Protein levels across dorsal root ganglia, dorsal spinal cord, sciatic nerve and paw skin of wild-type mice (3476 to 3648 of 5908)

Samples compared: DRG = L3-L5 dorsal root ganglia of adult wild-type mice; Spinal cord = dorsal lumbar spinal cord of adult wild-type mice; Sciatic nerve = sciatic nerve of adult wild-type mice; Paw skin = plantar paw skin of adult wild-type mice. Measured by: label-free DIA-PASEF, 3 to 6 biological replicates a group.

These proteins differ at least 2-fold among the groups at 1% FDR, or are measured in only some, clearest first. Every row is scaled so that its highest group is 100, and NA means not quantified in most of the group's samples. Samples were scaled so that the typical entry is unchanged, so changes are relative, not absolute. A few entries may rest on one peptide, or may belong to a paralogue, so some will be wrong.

Tmem256 (Transmembrane protein 256): DRG = 29, Spinal cord = 100, Sciatic nerve = 23, Paw skin = NA; S100a13 (Protein S100-A13): DRG = 100, Spinal cord = 44, Sciatic nerve = 76, Paw skin = 16; Stambpl1 (AMSH-like protease): DRG = 34, Spinal cord = 100, Sciatic nerve = 46, Paw skin = 23; Hsd17b12 (Very-long-chain 3-oxoacyl-CoA reductase): DRG = 67, Spinal cord = 62, Sciatic nerve = 42, Paw skin = 100; Rps6ka5 (Ribosomal protein S6 kinase alpha-5): DRG = 93, Spinal cord = 100, Sciatic nerve = 76, Paw skin = 35; Hspd1 (60 kDa heat shock protein, mitochondrial): DRG = 65, Spinal cord = 100, Sciatic nerve = 54, Paw skin = 37; Ddx41 (Probable ATP-dependent RNA helicase DDX41): DRG = 42, Spinal cord = 28, Sciatic nerve = 32, Paw skin = 100; Itpkc (Inositol-trisphosphate 3-kinase C): DRG = 23, Spinal cord = 27, Sciatic nerve = 45, Paw skin = 100; Nup98 (Nuclear pore complex protein Nup98-Nup96): DRG = 92, Spinal cord = 58, Sciatic nerve = 42, Paw skin = 100; Flot2 (Flotillin-2): DRG = 78, Spinal cord = 97, Sciatic nerve = 100, Paw skin = 37; Phactr1 (Phosphatase and actin regulator 1): DRG = 33, Spinal cord = 100, Sciatic nerve = NA, Paw skin = NA; Acads (Short-chain specific acyl-CoA dehydrogenase, mitochondrial): DRG = 58, Spinal cord = 36, Sciatic nerve = 100, Paw skin = 59; Rpia (Ribose-5-phosphate isomerase): DRG = 44, Spinal cord = 31, Sciatic nerve = 100, Paw skin = 59; Cd93 (Complement component C1q receptor): DRG = 12, Spinal cord = NA, Sciatic nerve = NA, Paw skin = 100.
Grn (Progranulin): DRG = 100, Spinal cord = 20, Sciatic nerve = 52, Paw skin = 29; Ntrk2 (BDNF/NT-3 growth factors receptor): DRG = 74, Spinal cord = 100, Sciatic nerve = 30, Paw skin = NA; Ola1 (Obg-like ATPase 1): DRG = 60, Spinal cord = 51, Sciatic nerve = 100, Paw skin = 40; Astn1 (Astrotactin-1): DRG = 32, Spinal cord = 100, Sciatic nerve = NA, Paw skin = NA; Hspa9 (Stress-70 protein, mitochondrial): DRG = 61, Spinal cord = 100, Sciatic nerve = 38, Paw skin = 54; Bcl10 (B-cell lymphoma/leukemia 10): DRG = 29, Spinal cord = NA, Sciatic nerve = 85, Paw skin = 100; Erp29 (Endoplasmic reticulum resident protein 29): DRG = 100, Spinal cord = 45, Sciatic nerve = 47, Paw skin = 40; Nmt1 (Glycylpeptide N-tetradecanoyltransferase 1): DRG = 100, Spinal cord = 47, Sciatic nerve = 42, Paw skin = 59; Aifm2 (Ferroptosis suppressor protein 1): DRG = 36, Spinal cord = 38, Sciatic nerve = 100, Paw skin = 51; Dazap1 (DAZ-associated protein 1): DRG = 96, Spinal cord = 74, Sciatic nerve = 41, Paw skin = 100; Hnrnpa2b1 (Heterogeneous nuclear ribonucleoproteins A2/B1): DRG = 100, Spinal cord = 79, Sciatic nerve = 42, Paw skin = 87; Obscn (Obscurin): DRG = 10, Spinal cord = NA, Sciatic nerve = 100, Paw skin = 26; Atp2c1 (Calcium-transporting ATPase type 2C member 1): DRG = 100, Spinal cord = 98, Sciatic nerve = 37, Paw skin = 60; Nyap2 (Neuronal tyrosine-phosphorylated phosphoinositide-3-kinase adapter 2): DRG = 25, Spinal cord = 100, Sciatic nerve = 50, Paw skin = NA.
Chchd2 (Coiled-coil-helix-coiled-coil-helix domain-containing protein 2): DRG = 100, Spinal cord = 57, Sciatic nerve = 24, Paw skin = NA; Tpd52l1 (Tumor protein D53): DRG = 27, Spinal cord = 100, Sciatic nerve = 58, Paw skin = NA; Fcgr2 (Low affinity immunoglobulin gamma Fc region receptor II): DRG = 28, Spinal cord = NA, Sciatic nerve = 82, Paw skin = 100; Map2k6 (Dual specificity mitogen-activated protein kinase kinase 6): DRG = 40, Spinal cord = 69, Sciatic nerve = 100, Paw skin = 44; Oxnad1 (Oxidoreductase NAD-binding domain-containing protein 1): DRG = 32, Spinal cord = 100, Sciatic nerve = NA, Paw skin = NA; Gna12 (Guanine nucleotide-binding protein subunit alpha-12): DRG = 49, Spinal cord = 43, Sciatic nerve = 100, Paw skin = NA; Ankmy2 (Ankyrin repeat and MYND domain-containing protein 2): DRG = 100, Spinal cord = 97, Sciatic nerve = 57, Paw skin = 39; Rims1 (Regulating synaptic membrane exocytosis protein 1): DRG = 32, Spinal cord = 100, Sciatic nerve = NA, Paw skin = NA; Dctn5 (Dynactin subunit 5): DRG = 65, Spinal cord = 100, Sciatic nerve = 37, Paw skin = 46; Alkbh5 (RNA demethylase ALKBH5): DRG = 43, Spinal cord = 27, Sciatic nerve = 32, Paw skin = 100; Trio (Triple functional domain protein): DRG = 47, Spinal cord = 59, Sciatic nerve = 40, Paw skin = 100; Zc3hc1 (Zinc finger C3HC-type protein 1): DRG = 50, Spinal cord = 35, Sciatic nerve = 31, Paw skin = 100; Pxmp4 (Peroxisomal membrane protein 4): DRG = 100, Spinal cord = 33, Sciatic nerve = 52, Paw skin = NA; Hnrnpa0 (Heterogeneous nuclear ribonucleoprotein A0): DRG = 94, Spinal cord = 54, Sciatic nerve = 37, Paw skin = 100.
Sypl1 (Synaptophysin-like protein 1): DRG = 40, Spinal cord = 100, Sciatic nerve = 23, Paw skin = 44; Acadl (Long-chain specific acyl-CoA dehydrogenase, mitochondrial): DRG = 89, Spinal cord = 100, Sciatic nerve = 42, Paw skin = 42; Znf385a (Zinc finger protein 385A): DRG = 26, Spinal cord = 39, Sciatic nerve = NA, Paw skin = 100; Ndufb2 (NADH dehydrogenase [ubiquinone] 1 beta subcomplex subunit 2, mitochondrial): DRG = 38, Spinal cord = 100, Sciatic nerve = 19, Paw skin = 29; Dpp8 (Dipeptidyl peptidase 8): DRG = 100, Spinal cord = 70, Sciatic nerve = 98, Paw skin = 35; Atp5mg (ATP synthase F(0) complex subunit g, mitochondrial): DRG = 57, Spinal cord = 100, Sciatic nerve = 57, Paw skin = 25; Ppp1r12a (Protein phosphatase 1 regulatory subunit 12A): DRG = 48, Spinal cord = 44, Sciatic nerve = 100, Paw skin = 87; Brd3 (Bromodomain-containing protein 3): DRG = 38, Spinal cord = 30, Sciatic nerve = 51, Paw skin = 100; Aox1 (Aldehyde oxidase 1): DRG = 40, Spinal cord = 100, Sciatic nerve = 48, Paw skin = NA; Adra2a (Alpha-2A adrenergic receptor): DRG = 25, Spinal cord = 100, Sciatic nerve = 62, Paw skin = NA; Las1l (Ribosomal biogenesis protein LAS1L): DRG = 94, Spinal cord = 36, Sciatic nerve = 33, Paw skin = 100; Ehmt2 (Histone-lysine N-methyltransferase EHMT2): DRG = 11, Spinal cord = NA, Sciatic nerve = NA, Paw skin = 100; Ckap5 (Cytoskeleton-associated protein 5): DRG = 79, Spinal cord = 58, Sciatic nerve = 100, Paw skin = 45; Alb (Albumin): DRG = 72, Spinal cord = 26, Sciatic nerve = 100, Paw skin = 74.
Nt5m (5'(3')-deoxyribonucleotidase, mitochondrial): DRG = 35, Spinal cord = 100, Sciatic nerve = NA, Paw skin = NA; Sdc4 (Syndecan-4): DRG = 24, Spinal cord = 24, Sciatic nerve = 33, Paw skin = 100; Sfpq (Splicing factor, proline- and glutamine-rich): DRG = 100, Spinal cord = 55, Sciatic nerve = 42, Paw skin = 79; Tfam (Transcription factor A, mitochondrial): DRG = 56, Spinal cord = 100, Sciatic nerve = 39, Paw skin = 33; Surf6 (Surfeit locus protein 6): DRG = 70, Spinal cord = 61, Sciatic nerve = 30, Paw skin = 100; Gnai1/Gnai2/Gnai3 (Guanine nucleotide-binding protein G(i) subunit alpha-1): DRG = 39, Spinal cord = 100, Sciatic nerve = 77, Paw skin = 33; Cebpz (CCAAT/enhancer-binding protein zeta): DRG = 14, Spinal cord = NA, Sciatic nerve = NA, Paw skin = 100; Pygl (Glycogen phosphorylase, liver form): DRG = 79, Spinal cord = 40, Sciatic nerve = 64, Paw skin = 100; Cldnd1 (Claudin domain-containing protein 1): DRG = 36, Spinal cord = 100, Sciatic nerve = 58, Paw skin = 96; Nck2 (Cytoplasmic protein NCK2): DRG = 38, Spinal cord = 44, Sciatic nerve = 100, Paw skin = NA; Dock7 (Dedicator of cytokinesis protein 7): DRG = 79, Spinal cord = 44, Sciatic nerve = 100, Paw skin = 45; Rap2b (Ras-related protein Rap-2b): DRG = 40, Spinal cord = 100, Sciatic nerve = 83, Paw skin = 43; Nop14 (Nucleolar protein 14): DRG = 26, Spinal cord = 68, Sciatic nerve = NA, Paw skin = 100; Mon2 (Protein MON2 homolog): DRG = 54, Spinal cord = 55, Sciatic nerve = 36, Paw skin = 100.
Myo1g (Unconventional myosin-Ig): DRG = 27, Spinal cord = NA, Sciatic nerve = 82, Paw skin = 100; B4gat1 (Beta-1,4-glucuronyltransferase 1): DRG = 100, Spinal cord = 69, Sciatic nerve = 89, Paw skin = 29; Ache (Acetylcholinesterase): DRG = 48, Spinal cord = 100, Sciatic nerve = 24, Paw skin = NA; Mapre2 (Microtubule-associated protein RP/EB family member 2): DRG = 79, Spinal cord = 100, Sciatic nerve = 57, Paw skin = 39; Rem2 (GTP-binding protein REM 2): DRG = 43, Spinal cord = 100, Sciatic nerve = 32, Paw skin = NA; Mars2 (Methionine--tRNA ligase, mitochondrial): DRG = 70, Spinal cord = 100, Sciatic nerve = 47, Paw skin = 30; Polr2c (DNA-directed RNA polymerase II subunit RPB3): DRG = 43, Spinal cord = 32, Sciatic nerve = 36, Paw skin = 100; Atad3: DRG = 72, Spinal cord = 100, Sciatic nerve = 42, Paw skin = 70; Cnst (Consortin): DRG = 100, Spinal cord = 30, Sciatic nerve = 53, Paw skin = 46; Dlgap4 (Disks large-associated protein 4): DRG = 36, Spinal cord = 41, Sciatic nerve = 100, Paw skin = 60; Fat4 (Protocadherin Fat 4): DRG = 100, Spinal cord = NA, Sciatic nerve = 11, Paw skin = NA; Rbm17 (Splicing factor 45): DRG = 57, Spinal cord = 83, Sciatic nerve = 34, Paw skin = 100; Abcc1 (Multidrug resistance-associated protein 1): DRG = 38, Spinal cord = 36, Sciatic nerve = 55, Paw skin = 100; Tmed10 (Transmembrane emp24 domain-containing protein 10): DRG = 100, Spinal cord = 38, Sciatic nerve = 55, Paw skin = 84.
Atp13a1 (Endoplasmic reticulum transmembrane helix translocase): DRG = 100, Spinal cord = 43, Sciatic nerve = 51, Paw skin = 83; Fbxo10 (F-box only protein 10): DRG = 37, Spinal cord = 100, Sciatic nerve = NA, Paw skin = 25; Cachd1 (VWFA and cache domain-containing protein 1): DRG = NA, Spinal cord = 22, Sciatic nerve = NA, Paw skin = 100; Chil3 (Chitinase-like protein 3): DRG = 35, Spinal cord = NA, Sciatic nerve = 8, Paw skin = 100; Gtf3c1 (General transcription factor 3C polypeptide 1): DRG = 80, Spinal cord = 37, Sciatic nerve = 49, Paw skin = 100; Vps18 (Vacuolar protein sorting-associated protein 18 homolog): DRG = 91, Spinal cord = 100, Sciatic nerve = 49, Paw skin = 44; Dld (Dihydrolipoyl dehydrogenase, mitochondrial): DRG = 54, Spinal cord = 100, Sciatic nerve = 49, Paw skin = 33; Slc25a21 (Mitochondrial 2-oxodicarboxylate carrier): DRG = 36, Spinal cord = 100, Sciatic nerve = 31, Paw skin = NA; Slc25a16 (Solute carrier family 25 member 16): DRG = 100, Spinal cord = 34, Sciatic nerve = NA, Paw skin = NA; Ppm1a/Ppm1b (Protein phosphatase 1A): DRG = 74, Spinal cord = 60, Sciatic nerve = 100, Paw skin = 33; F10 (Coagulation factor X): DRG = 38, Spinal cord = NA, Sciatic nerve = 100, Paw skin = 20; Rxra (Retinoic acid receptor RXR-alpha): DRG = 16, Spinal cord = NA, Sciatic nerve = 33, Paw skin = 100; H2-D1: DRG = 98, Spinal cord = 33, Sciatic nerve = 100, Paw skin = 54; Stat5b (Signal transducer and activator of transcription 5B): DRG = 35, Spinal cord = 100, Sciatic nerve = 56, Paw skin = 47.
Hras/Kras/Nras (GTPase HRas): DRG = 38, Spinal cord = 83, Sciatic nerve = 100, Paw skin = 23; Wdr12 (Ribosome biogenesis protein WDR12): DRG = 37, Spinal cord = 29, Sciatic nerve = NA, Paw skin = 100; Sltm (SAFB-like transcription modulator): DRG = 69, Spinal cord = 53, Sciatic nerve = 33, Paw skin = 100; Eva1b (Protein eva-1 homolog B): DRG = 32, Spinal cord = 28, Sciatic nerve = 100, Paw skin = 51; Mib1 (E3 ubiquitin-protein ligase MIB1): DRG = 100, Spinal cord = 62, Sciatic nerve = 39, Paw skin = 38; Epn2 (Epsin-2): DRG = 45, Spinal cord = 100, Sciatic nerve = 74, Paw skin = 39; Stam2 (Signal transducing adapter molecule 2): DRG = 45, Spinal cord = 38, Sciatic nerve = 43, Paw skin = 100; Slc27a3 (Long-chain fatty acid transport protein 3): DRG = 63, Spinal cord = NA, Sciatic nerve = 38, Paw skin = 100; Armcx3 (Armadillo repeat-containing X-linked protein 3): DRG = 100, Spinal cord = 68, Sciatic nerve = 65, Paw skin = 33; Ercc2 (General transcription and DNA repair factor IIH helicase subunit XPD): DRG = 94, Spinal cord = 36, Sciatic nerve = 31, Paw skin = 100; Bcar1 (Breast cancer anti-estrogen resistance protein 1): DRG = 36, Spinal cord = 100, Sciatic nerve = 67, Paw skin = 31; Ciao2b (Cytosolic iron-sulfur assembly component 2B): DRG = 100, Spinal cord = 45, Sciatic nerve = 62, Paw skin = 21; Arhgap1 (Rho GTPase-activating protein 1): DRG = 39, Spinal cord = 52, Sciatic nerve = 59, Paw skin = 100; Dnttip2 (Deoxynucleotidyltransferase terminal-interacting protein 2): DRG = 100, Spinal cord = 31, Sciatic nerve = 51, Paw skin = 61.
Arl2 (ADP-ribosylation factor-like protein 2): DRG = 95, Spinal cord = 82, Sciatic nerve = 100, Paw skin = 37; Elane (Neutrophil elastase): DRG = 12, Spinal cord = NA, Sciatic nerve = NA, Paw skin = 100; Ctdsp1 (Carboxy-terminal domain RNA polymerase II polypeptide A small phosphatase 1): DRG = 54, Spinal cord = 33, Sciatic nerve = 100, Paw skin = 58; Cand1 (Cullin-associated NEDD8-dissociated protein 1): DRG = 53, Spinal cord = 100, Sciatic nerve = 51, Paw skin = 45; Fyn/Yes1 (Tyrosine-protein kinase Fyn): DRG = 29, Spinal cord = 40, Sciatic nerve = 100, Paw skin = NA; Ints2 (Integrator complex subunit 2): DRG = 27, Spinal cord = 23, Sciatic nerve = NA, Paw skin = 100; Ak5 (Adenylate kinase isoenzyme 5): DRG = 42, Spinal cord = 100, Sciatic nerve = 44, Paw skin = NA; Itga9 (Integrin alpha-9): DRG = 20, Spinal cord = NA, Sciatic nerve = 90, Paw skin = 100; Arfrp1 (ADP-ribosylation factor-related protein 1): DRG = 100, Spinal cord = 43, Sciatic nerve = 34, Paw skin = 80; Luc7l2 (Putative RNA-binding protein Luc7-like 2): DRG = 89, Spinal cord = 35, Sciatic nerve = 46, Paw skin = 100; Plxna1 (Plexin-A1): DRG = 51, Spinal cord = 51, Sciatic nerve = 100, Paw skin = 38; Cmbl (Carboxymethylenebutenolidase homolog): DRG = 29, Spinal cord = 29, Sciatic nerve = 100, Paw skin = 33; Armt1 (Damage-control phosphatase ARMT1): DRG = 32, Spinal cord = 100, Sciatic nerve = 70, Paw skin = 42; Emc1 (ER membrane protein complex subunit 1): DRG = 100, Spinal cord = 56, Sciatic nerve = 43, Paw skin = 53.
Prr14 (Proline-rich protein 14): DRG = 28, Spinal cord = NA, Sciatic nerve = 49, Paw skin = 100; Usp9x (Ubiquitin carboxyl-terminal hydrolase 9X): DRG = 43, Spinal cord = 45, Sciatic nerve = 44, Paw skin = 100; Lysmd2 (LysM and putative peptidoglycan-binding domain-containing protein 2): DRG = 34, Spinal cord = 100, Sciatic nerve = 55, Paw skin = 39; Ube2q1 (Ubiquitin-conjugating enzyme E2 Q1): DRG = 38, Spinal cord = 83, Sciatic nerve = 100, Paw skin = NA; Dmac2l (ATP synthase subunit s, mitochondrial): DRG = 50, Spinal cord = 100, Sciatic nerve = 45, Paw skin = NA; Sfrp5 (Secreted frizzled-related protein 5): DRG = 32, Spinal cord = NA, Sciatic nerve = 100, Paw skin = NA; Hnrnpu (Heterogeneous nuclear ribonucleoprotein U): DRG = 74, Spinal cord = 38, Sciatic nerve = 96, Paw skin = 100; Tmed4 (Transmembrane emp24 domain-containing protein 4): DRG = 100, Spinal cord = 40, Sciatic nerve = 48, Paw skin = 36; Acbd3 (Golgi resident protein GCP60): DRG = 100, Spinal cord = 52, Sciatic nerve = 40, Paw skin = 72; Xpnpep3 (Xaa-Pro aminopeptidase 3): DRG = 88, Spinal cord = 100, Sciatic nerve = 41, Paw skin = 45; Dock5 (Dedicator of cytokinesis protein 5): DRG = 98, Spinal cord = 100, Sciatic nerve = 39, Paw skin = 39; Uchl5 (Ubiquitin carboxyl-terminal hydrolase isozyme L5): DRG = 49, Spinal cord = 62, Sciatic nerve = 37, Paw skin = 100; Clmn (Calmin): DRG = 28, Spinal cord = 100, Sciatic nerve = 45, Paw skin = NA; Agap1 (Arf-GAP with GTPase, ANK repeat and PH domain-containing protein 1): DRG = 64, Spinal cord = 100, Sciatic nerve = 59, Paw skin = 35.
Eef1akmt2 (EEF1A lysine methyltransferase 2): DRG = 74, Spinal cord = 100, Sciatic nerve = 31, Paw skin = 75; Rpa2 (Replication protein A 32 kDa subunit): DRG = 55, Spinal cord = 35, Sciatic nerve = 34, Paw skin = 100; Eef2k (Eukaryotic elongation factor 2 kinase): DRG = 28, Spinal cord = NA, Sciatic nerve = 29, Paw skin = 100; Kcna1 (Potassium voltage-gated channel subfamily A member 1): DRG = 35, Spinal cord = 100, Sciatic nerve = 59, Paw skin = NA; Akt3 (RAC-gamma serine/threonine-protein kinase): DRG = 40, Spinal cord = 43, Sciatic nerve = 100, Paw skin = NA; Decr1 (2,4-dienoyl-CoA reductase [(3E)-enoyl-CoA-producing], mitochondrial): DRG = 58, Spinal cord = 70, Sciatic nerve = 100, Paw skin = 35; Mtmr9 (Myotubularin-related protein 9): DRG = 100, Spinal cord = 78, Sciatic nerve = 87, Paw skin = 36; Baiap2 (BAR/IMD domain-containing adapter protein 2): DRG = 39, Spinal cord = 70, Sciatic nerve = 60, Paw skin = 100; Prpf38b (Pre-mRNA-splicing factor 38B): DRG = 31, Spinal cord = 100, Sciatic nerve = NA, Paw skin = 41; Actr3 (Actin-related protein 3): DRG = 44, Spinal cord = 60, Sciatic nerve = 38, Paw skin = 100; Lifr (Leukemia inhibitory factor receptor): DRG = 100, Spinal cord = 45, Sciatic nerve = 86, Paw skin = 31; Hspb6 (Heat shock protein beta-6): DRG = 11, Spinal cord = NA, Sciatic nerve = 82, Paw skin = 100; Rpl15 (Large ribosomal subunit protein eL15): DRG = 61, Spinal cord = 44, Sciatic nerve = 33, Paw skin = 100; H2bu1: DRG = 55, Spinal cord = 100, Sciatic nerve = 22, Paw skin = NA.
Cpne4 (Copine-4): DRG = 46, Spinal cord = 100, Sciatic nerve = 42, Paw skin = NA; Ddx39a/Ddx39b (ATP-dependent RNA helicase DDX39A): DRG = 94, Spinal cord = 40, Sciatic nerve = 41, Paw skin = 100; Itpk1 (Inositol-tetrakisphosphate 1-kinase): DRG = 56, Spinal cord = 79, Sciatic nerve = 100, Paw skin = 30; Wdr18 (WD repeat-containing protein 18): DRG = 71, Spinal cord = 40, Sciatic nerve = 36, Paw skin = 100; Cpne8 (Copine-8): DRG = 43, Spinal cord = 33, Sciatic nerve = 100, Paw skin = 54; Ubn2 (Ubinuclein-2): DRG = 15, Spinal cord = NA, Sciatic nerve = NA, Paw skin = 100; Hpf1 (Histone PARylation factor 1): DRG = 66, Spinal cord = 30, Sciatic nerve = NA, Paw skin = 100; Adss1 (Adenylosuccinate synthetase isozyme 1): DRG = 15, Spinal cord = 100, Sciatic nerve = 35, Paw skin = 67; Ergic1 (Endoplasmic reticulum-Golgi intermediate compartment protein 1): DRG = 100, Spinal cord = 60, Sciatic nerve = 44, Paw skin = 42; Mapre1 (Microtubule-associated protein RP/EB family member 1): DRG = 55, Spinal cord = 83, Sciatic nerve = 40, Paw skin = 100; Ptpmt1 (Phosphatidylglycerophosphatase and protein-tyrosine phosphatase 1): DRG = 50, Spinal cord = 100, Sciatic nerve = 50, Paw skin = 39; Dnajc2 (DnaJ homolog subfamily C member 2): DRG = 86, Spinal cord = 43, Sciatic nerve = 100, Paw skin = 75; Wdr5 (WD repeat-containing protein 5): DRG = 52, Spinal cord = 35, Sciatic nerve = 41, Paw skin = 100; Fzd2/Fzd7 (Frizzled-2): DRG = 40, Spinal cord = NA, Sciatic nerve = 100, Paw skin = 24.
Mia2 (Melanoma inhibitory activity protein 2): DRG = 100, Spinal cord = 45, Sciatic nerve = 39, Paw skin = 81; Vps26b (Vacuolar protein sorting-associated protein 26B): DRG = 44, Spinal cord = 100, Sciatic nerve = 66, Paw skin = 42; Selenoo (Protein adenylyltransferase SelO, mitochondrial): DRG = 74, Spinal cord = 100, Sciatic nerve = 57, Paw skin = 42; Ddx50 (ATP-dependent RNA helicase DDX50): DRG = 100, Spinal cord = 43, Sciatic nerve = 36, Paw skin = 51; Arl6ip1 (ADP-ribosylation factor-like protein 6-interacting protein 1): DRG = 43, Spinal cord = 100, Sciatic nerve = 29, Paw skin = 23.